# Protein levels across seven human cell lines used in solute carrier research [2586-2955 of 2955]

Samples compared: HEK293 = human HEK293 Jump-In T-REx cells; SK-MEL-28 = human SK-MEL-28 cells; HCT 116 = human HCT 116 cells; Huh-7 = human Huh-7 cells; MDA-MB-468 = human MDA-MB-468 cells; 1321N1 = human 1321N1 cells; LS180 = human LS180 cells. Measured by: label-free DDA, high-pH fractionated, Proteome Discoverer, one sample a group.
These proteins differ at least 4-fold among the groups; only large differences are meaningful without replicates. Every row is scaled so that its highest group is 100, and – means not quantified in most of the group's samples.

gene,HEK293,SK-MEL-28,HCT 116,Huh-7,MDA-MB-468,1321N1,LS180
TIMP1,25,100,31,7,8,32,14
DCP1B,100,19,46,44,8,34,38
FIS1,33,57,24,27,15,30,100
NADSYN1,83,20,17,44,70,50,100
TRIT1,18,20,72,42,100,40,74
MAP2K6,69,39,2,24,4,18,100
PDLIM2,34,41,100,38,90,20,23
P3H4,51,21,25,43,14,100,19
PRCP,100,51,46,43,28,21,36
GMFB,70,52,55,100,15,60,94
AGFG2,19,39,13,100,42,12,13
EEF1AKMT2,11,2,40,6,1,100,6
PROM2,3,15,6,31,100,14,26
PEAK1,50,99,30,50,49,100,24
GTF2E1,43,20,100,57,85,64,50
GRPEL2,36,24,32,20,45,100,32
MGAT4B,4,65,100,18,16,10,5
TSC22D4,32,35,13,50,100,29,20
CORO1A,23,54,13,100,98,47,86
BGN,3,4,4,17,11,100,20
ISCU,24,35,33,40,28,100,60
IFI30,6,16,21,6,100,6,77
NR2C2,20,27,42,47,100,47,29
MGAM,3,100,12,11,5,3,7
ASTE1,10,7,11,21,55,16,100
HACD2,13,100,37,63,39,7,30
SMAD2,45,100,21,20,27,22,56
TWNK,45,32,67,27,100,24,90
GSTM4,30,100,9,61,13,50,11
NUF2,100,82,92,24,97,53,30
RBMS2,20,37,27,100,7,31,13
TMEM245,34,100,27,96,21,21,39
SPC24,74,66,62,28,100,89,15
CACNA2D1,100,9,7,11,7,41,5
ACYP1,84,82,100,20,95,21,91
LRATD2,100,14,27,10,48,27,69
PPCDC,69,36,63,79,31,100,14
NCOA3,29,43,37,34,100,90,15
RNF181,70,61,28,57,18,100,21
ZNF462,71,100,58,53,7,73,29
RAVER2,41,34,100,16,52,24,52
PAXIP1,100,20,35,42,31,40,37
ACTMAP,100,22,9,11,17,10,3
WASF1,100,16,26,36,38,26,19
MGLL,17,98,16,73,39,100,72
MICU1,100,24,40,50,82,30,75
ACAD8,14,66,57,68,100,17,52
PRODH,2,7,9,7,100,5,7
HOMER1,70,52,68,48,100,13,51
ZNF581,16,100,6,10,15,4,17
TESK2,9,71,3,100,7,4,13
NUDT16,48,89,24,56,77,100,61
SHROOM3,32,21,51,54,100,35,73
CAND2,100,8,12,50,7,18,6
TMEM106B,25,100,38,100,57,33,59
WDR54,34,51,24,2,34,100,2
ATP8B1,4,21,3,7,15,26,100
CYB5R4,57,40,51,24,100,28,37
IRF2,6,7,6,9,24,7,100
TCF3,23,6,20,12,24,100,24
VGLL1,2,2,4,5,100,1,13
CIAO3,52,52,58,15,25,100,39
SMYD3,20,37,66,27,21,46,100
PHKA2,89,25,29,100,72,47,33
KCTD5,78,95,62,29,13,100,13
ZCCHC17,60,100,17,76,52,19,50
APOBEC3C,13,36,21,100,10,12,42
MON1B,58,25,50,26,100,46,38
ITGB6,2,13,26,6,100,3,18
PHLDA1,7,16,26,100,13,11,43
AAMDC,17,22,100,34,97,18,19
PCNX3,16,4,12,7,25,100,9
IRS1,100,8,60,43,16,33,7
IVL,31,9,2,6,100,2,8
SLC20A2,8,13,16,100,61,13,20
DHX40,68,43,100,38,25,40,35
RXRB,37,28,39,20,50,100,66
IFT122,25,23,22,35,100,36,41
TAB2,50,27,28,35,100,27,21
PHKG2,98,72,38,77,55,100,23
LARP6,28,6,8,17,100,36,4
ZEB1,12,<1,3,10,1,100,5
MED13L,21,8,100,7,15,11,26
NDOR1,39,24,13,100,33,34,60
NFIA,60,4,29,100,99,32,67
MCFD2,26,20,52,39,53,100,21
AGGF1,34,100,29,16,45,36,16
CTU1,22,30,100,21,26,65,47
SATB2,56,31,10,11,9,33,100
BSDC1,58,62,24,48,100,85,36
TYSND1,100,24,23,35,52,18,27
SMURF2,47,17,100,15,61,44,24
HGFAC,5,24,6,100,2,5,2
INPP5B,54,28,31,23,100,83,41
ACOT11,12,26,48,6,21,4,100
RNF138,31,8,19,9,21,100,20
ALDH3A1,11,<1,<1,3,3,3,100
MLLT1,34,100,93,38,25,54,36
ESRP2,37,9,100,63,41,13,80
HDAC4,74,98,21,33,100,39,78
CHST9,12,8,7,100,<1,8,2
PCDH10,<1,14,25,10,8,100,3
MDP1,13,49,20,100,4,96,28
CDC6,93,25,100,41,21,45,18
ACAD11,92,50,30,100,7,48,23
SMPD1,4,100,2,13,10,13,5
USP12,2,3,3,2,100,2,13
CDIPT,41,100,41,22,40,70,38
MED25,15,32,100,25,62,33,49
DEGS1,100,98,36,85,35,56,7
LGMN,61,41,29,38,54,12,100
MRPL32,60,18,100,30,84,31,82
ARL8B,36,100,19,63,12,32,33
SFT2D3,100,39,20,74,55,24,41
LRIF1,29,22,70,38,100,44,64
LRRC20,29,6,40,36,53,100,36
TNRC6A,50,30,92,33,16,100,28
LRP6,53,21,19,46,45,20,100
PHYH,46,33,22,100,26,42,29
SEMA4C,24,100,18,86,8,39,12
NEO1,24,33,16,34,24,100,23
TCEAL3,22,100,2,5,66,13,7
MTG1,100,61,21,59,43,37,50
MTERF3,60,41,100,19,84,48,43
SOX9,4,13,13,15,63,13,100
SHOC2,86,25,100,40,40,92,55
PIMREG,21,9,25,24,13,100,15
ITFG2,42,100,39,30,13,38,30
MISP3,<1,<1,<1,3,1,<1,100
ARHGAP8,93,17,28,38,29,12,100
CD74,<1,100,2,19,8,9,3
DMAC2,15,38,48,94,70,10,100
NUDT2,79,84,100,21,31,55,70
HLA-DRB1,2,100,<1,<1,<1,<1,–
HPS5,21,100,29,26,20,77,30
WDR41,100,39,40,82,33,23,37
SLC1A3,36,5,9,42,100,1,10
DSTYK,13,100,11,10,17,18,28
MYO15B,4,32,8,2,4,100,13
FAM83D,32,24,100,41,76,89,21
MLF2,40,28,100,80,10,13,19
NTAN1,11,62,14,16,38,100,16
SGTB,100,43,43,66,17,11,16
CYP4X1,55,2,19,7,100,19,11
PIK3CB,15,100,63,63,28,17,52
DCTD,41,47,61,24,34,47,100
SYTL4,36,51,25,30,100,52,73
ZNF444,29,20,16,100,7,11,10
BET1,23,18,100,50,26,76,44
UBXN8,100,26,63,23,55,19,40
TMPPE,5,7,3,100,10,48,15
ATP11C,100,43,22,23,17,55,3
NFYC,53,25,83,39,100,75,91
STYX,100,13,11,18,14,18,6
ATPAF2,32,12,57,36,38,10,100
PPP1R11,22,46,10,11,100,20,48
KBTBD11,25,7,6,26,36,71,100
GRHL1,11,<1,8,4,100,2,23
GPSM1,100,39,18,49,12,69,7
ZFYVE26,92,92,20,100,23,47,58
GALT,28,80,37,74,100,8,43
ATP5MK,25,51,31,9,100,3,26
DDHD1,100,31,98,31,17,97,90
PITPNM1,19,9,32,100,30,16,52
MTARC2,56,34,31,100,40,9,43
LMX1B,100,10,3,<1,11,2,4
CCDC59,67,25,100,43,44,32,82
ZNF711,100,22,<1,4,5,4,3
HMGN1,90,71,58,29,46,13,100
Q6ZSR9,67,83,19,98,100,50,22
ANKRD11,23,20,100,27,32,28,62
FHL3,40,7,39,33,100,9,42
TRAPPC4,30,44,56,23,100,43,40
GLCE,34,32,13,24,20,34,100
MYO7B,5,11,1,13,11,10,100
VGF,2,100,7,1,12,3,10
ATP9A,39,23,21,60,58,100,57
ZBED4,8,7,16,15,20,11,100
PIGO,60,58,25,34,100,34,41
CYHR1,11,100,3,10,16,15,17
C3orf38,27,22,29,34,41,100,34
FOXP4,16,100,31,56,27,14,19
IFNGR1,16,13,10,100,60,41,10
HDHD2,91,65,44,43,23,15,100
RHOF,6,2,69,19,9,5,100
LRCH2,100,59,9,2,4,2,9
SIK2,8,27,19,100,26,20,13
CTSK,2,100,<1,1,<1,–,<1
ZNF704,2,49,11,100,5,3,3
MAPT,34,4,100,6,6,19,2
KDM6A,100,27,20,70,30,22,9
MT-ATP6,26,28,53,33,100,6,83
HMG20B,22,72,53,100,81,34,31
BRAF,61,51,33,93,24,100,28
EFNB1,100,5,13,<1,5,11,31
POP7,12,73,100,44,47,12,73
NAB2,8,96,61,40,43,100,26
ECHDC3,100,4,2,19,23,1,4
ASH1L,20,21,32,55,40,46,100
ATP6V0D2,3,100,21,15,67,15,3
RAB40C,56,45,65,100,2,66,92
E2F4,19,23,100,62,23,56,15
TAX1BP3,21,35,72,100,84,76,10
CAMK1D,65,15,42,8,100,22,41
ERF,56,49,92,100,19,75,36
SHFL,2,100,7,10,66,14,14
SV2A,42,14,12,9,29,100,11
RAD54L2,42,20,26,100,44,48,42
TRIM41,76,26,100,22,33,52,18
MANBA,88,46,31,100,25,10,93
TNFRSF10B,39,17,49,100,2,66,28
TGFBI,12,19,15,100,2,4,13
TIMP3,9,100,1,51,3,38,8
ANKRD54,19,100,22,19,36,34,24
ARID5B,37,15,25,23,67,20,100
CYTH3,4,100,7,8,9,16,13
POM121C,22,17,100,14,16,19,13
DNAJC17,42,36,73,21,67,27,100
CD99,6,100,1,8,<1,12,15
TGFB1,6,2,100,52,4,51,26
SGCD,<1,100,<1,68,9,1,3
KLF5,5,6,21,3,36,7,100
DONSON,19,100,14,12,11,21,16
CARMIL2,15,3,100,15,6,5,2
ABHD6,36,75,30,20,24,51,100
METTL9,12,100,12,35,14,45,10
TBC1D16,8,100,7,6,13,6,28
CFH,10,5,38,99,5,100,7
CASP8AP2,25,11,34,26,100,21,38
DHRS2,12,5,29,2,5,3,100
ARHGEF6,30,4,5,4,100,10,27
DAPK1,68,78,33,96,37,100,14
LY75,9,6,3,13,100,5,10
IFI35,17,92,49,21,100,73,67
RAB3B,24,–,39,100,1,95,7
SERPINE1,10,4,2,41,3,100,8
PRKAR2B,78,100,39,8,98,33,21
MGP,<1,6,<1,<1,100,–,<1
LGR4,3,14,<1,100,8,2,8
TXNIP,<1,14,22,15,26,5,100
ZBTB7B,18,9,19,13,100,17,68
MYL9,<1,100,57,89,<1,4,<1
MTX3,53,100,70,32,26,16,37
WWP2,96,25,61,49,34,100,73
TRIM21,41,100,38,25,65,50,76
FUCA1,40,71,26,10,39,4,100
STX16,18,100,12,36,45,29,17
FRA10AC1,100,14,33,27,46,17,52
HSPBAP1,79,100,33,6,15,15,19
ETV6,8,15,13,10,100,16,90
MBD1,30,100,23,50,52,22,30
HLA-C,2,2,–,<1,100,<1,5
PLPP3,27,26,4,78,65,100,4
ATP13A3,24,81,81,63,42,100,53
TMOD1,60,12,6,30,100,9,3
PER2,<1,<1,20,25,7,100,2
CDPF1,6,5,6,100,5,9,6
SEMA7A,7,43,24,7,2,100,11
TSC22D1,6,13,8,4,16,13,100
CAMKK2,31,15,100,16,17,14,31
ISOC2,33,79,27,92,92,25,100
RGPD2,100,2,2,4,10,2,2
YIPF4,43,67,21,61,19,100,52
SMAD5,39,23,100,29,41,87,42
SHROOM2,12,72,59,100,13,47,7
TANK,45,24,58,47,100,46,33
GRAMD1A,100,59,18,46,44,33,25
ULK3,100,86,33,17,25,88,29
ZNF670,6,84,5,100,5,3,15
EXTL3,37,12,29,21,21,100,17
MIS18A,55,22,54,24,42,100,7
DAAM2,7,100,32,3,3,11,16
TTPAL,14,27,18,16,34,100,13
MAN2A2,54,100,21,48,46,73,13
SAP30L,21,100,17,12,29,89,8
RAB43,39,100,24,71,42,16,61
CERS6,53,31,36,53,81,13,100
YIPF6,58,21,27,65,100,6,42
CDCA5,18,28,100,56,71,36,17
VGLL4,38,31,9,5,25,5,100
RASSF8,40,100,8,16,9,42,18
SAMD4A,21,100,22,23,24,41,11
ARG2,92,13,15,100,46,12,36
TANGO6,100,23,37,31,24,97,42
PLGRKT,30,100,22,24,32,25,50
DCAF10,70,13,18,33,100,26,24
ZNF516,89,46,22,100,31,19,41
ZBTB7A,40,33,91,13,45,88,100
ADAP1,7,5,23,11,5,8,100
WASHC3,28,100,19,50,27,76,17
SGCE,16,42,5,100,4,18,3
CSNK1E,100,59,45,36,32,39,18
HSBP1,13,15,68,100,26,63,37
NAGPA,23,100,25,72,5,37,22
SYNPO,3,7,1,100,7,6,26
FBP1,2,11,4,12,46,100,93
TCHP,52,15,36,100,29,61,6
TNFAIP8,14,25,9,22,100,37,21
ZNF143,28,23,100,21,27,57,35
NFKBIA,12,11,11,5,9,100,15
CT47A1,<1,<1,<1,<1,<1,100,<1
MED13,53,100,78,37,24,51,37
AMACR,22,23,22,100,8,42,29
MTERF4,100,21,33,20,33,86,27
FHIP1B,20,57,54,36,28,42,100
ZNF576,100,7,6,33,10,34,6
AP5Z1,25,80,20,79,100,62,61
ANTXR2,6,8,4,76,2,100,28
LRIG3,6,1,20,100,8,16,6
BRD9,22,14,39,45,34,24,100
JPH1,20,16,34,9,11,26,100
TLE5,46,11,11,19,100,10,52
PSTPIP2,79,29,67,15,40,17,100
MARK1,84,46,23,100,85,42,39
PLEKHF1,39,64,21,6,100,41,19
AP3M2,100,74,53,33,37,12,57
PRKACB,16,50,23,3,100,11,16
PCLAF,68,24,98,43,50,100,13
SSH1,9,100,36,25,22,16,18
MTMR10,35,9,10,19,4,16,100
FRRS1,11,15,27,100,33,22,15
ARHGEF17,46,48,32,85,100,15,32
NDUFB1,<1,77,12,28,100,26,87
MTBP,20,<1,15,15,100,10,9
TRPM4,29,31,30,11,100,85,67
FRMD6,27,70,11,22,10,100,9
ITPKA,27,4,24,100,3,18,9
FRMD8,18,33,79,58,100,29,64
POLE2,100,20,68,26,72,52,30
NCOA1,100,14,15,10,25,31,23
PDE8A,21,100,18,81,28,50,30
DNAJC25,4,20,10,22,5,1,100
RNASEH2C,100,25,33,36,49,83,63
PSRC1,41,24,43,12,56,75,100
MAGEA3,33,29,39,10,57,100,14
Mgu,67,100,25,31,63,17,45
MEN1,100,50,49,35,17,92,46
BCL9,30,100,22,37,43,49,14
ERCC1,77,100,26,49,31,100,24
HAAO,5,8,9,100,10,3,5
ZC2HC1A,89,100,67,67,5,63,28
RAB31,62,19,14,63,96,100,7
ITPKC,39,100,48,60,41,16,38
ST3GAL4,15,100,8,88,39,9,22
DTNA,53,7,<1,100,3,3,22
DPP8,45,50,28,100,31,34,21
BRIP1,76,25,100,21,12,36,25
NAV2,22,100,31,60,56,63,75
REEP4,41,32,94,84,100,11,86
PARP10,10,100,30,8,99,25,71
ABCB8,24,79,45,78,43,41,100
MIEN1,90,100,21,14,21,56,26
FRAS1,25,47,67,100,16,7,39
ATP11B,39,28,24,44,100,20,32
CDH3,2,12,100,4,93,<1,17
TYW3,39,66,52,11,36,9,100
PLXNA2,63,24,11,40,47,100,23
BSPRY,100,7,24,9,45,13,42
S100A1,<1,100,1,11,<1,<1,8
SELENON,35,34,100,30,7,52,7
ANO1,8,9,70,33,74,7,100
INO80D,12,40,92,100,15,46,43
ZFAND6,46,25,100,60,63,70,19
KCTD14,25,3,17,4,100,3,31
BOLA3,12,100,20,18,18,15,20
TOR3A,73,14,45,23,100,72,34
RAB24,100,77,11,48,47,25,30
CMC2,16,21,44,67,100,39,67
PARS2,47,61,33,36,29,21,100
MRC2,2,6,7,1,2,100,3